Metabolic enzyme levels in human TIG-3 fibroblasts during stepwise immortalization and transformation (targeted panel, part 1)

Human TIG-3 diploid lung fibroblasts were compared with derived lines that were immortalized with hTERT plus SV40 large and small T antigens, and with immortalized lines further transformed by c-Myc or oncogenic H-RAS G12V. Selected metabolic enzymes were quantified by multiple reaction monitoring, using heavy-labelled recombinant proteins as internal standards. SV40 T antigens inactivate p53 and RB, while Myc and activated RAS are oncogenes known to reprogram glucose, glutamine and nucleotide metabolism.

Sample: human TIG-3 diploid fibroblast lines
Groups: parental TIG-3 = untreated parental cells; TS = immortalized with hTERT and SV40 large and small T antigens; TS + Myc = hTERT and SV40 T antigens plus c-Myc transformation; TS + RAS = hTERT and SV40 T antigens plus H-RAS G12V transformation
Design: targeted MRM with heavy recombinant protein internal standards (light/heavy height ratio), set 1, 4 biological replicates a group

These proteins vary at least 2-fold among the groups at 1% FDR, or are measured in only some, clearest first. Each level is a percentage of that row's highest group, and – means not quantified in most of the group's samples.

Gamma-enolase (ENO2); parental TIG-3 = 63, TS = 100, TS + Myc = 14, TS + RAS = 58
5-aminolevulinate synthase, non-specific, mitochondrial (ALAS1); parental TIG-3 = 100, TS = 12, TS + Myc = 9, TS + RAS = 6
Aldehyde dehydrogenase, mitochondrial (ALDH2); parental TIG-3 = 100, TS = 48, TS + Myc = 21, TS + RAS = 72
Creatine kinase B-type (CKB); parental TIG-3 = 100, TS = 59, TS + Myc = 41, TS + RAS = –
L-lactate dehydrogenase B chain (LDHB); parental TIG-3 = 45, TS = 67, TS + Myc = 100, TS + RAS = 91
Glucosamine-6-phosphate deaminase 1 (GNPDA1); parental TIG-3 = 48, TS = 55, TS + Myc = 100, TS + RAS = 90
Hydroxymethylglutaryl-CoA lyase, mitochondrial (HMGCL); parental TIG-3 = 100, TS = 81, TS + Myc = 36, TS + RAS = 55
Phosphoglucomutase-1 (PGM1); parental TIG-3 = 60, TS = 100, TS + Myc = 48, TS + RAS = 53
Nicotinate-nucleotide pyrophosphorylase [carboxylating] (QPRT); parental TIG-3 = 100, TS = 43, TS + Myc = 53, TS + RAS = –
Inositol-3-phosphate synthase 1 (ISYNA1); parental TIG-3 = 79, TS = 44, TS + Myc = 100, TS + RAS = –

Lactate dehydrogenase B and glucosamine-6-phosphate deaminase 1 are highest in the Myc- and RAS-transformed lines, whereas ALAS1, the first enzyme of heme synthesis, is several-fold lower in all derived lines than in the parental fibroblasts. Mitochondrial ALDH2 and HMG-CoA lyase are lowest in the Myc line. Each derived line is a separately established cell population, so some differences may reflect line history as well as the introduced genes.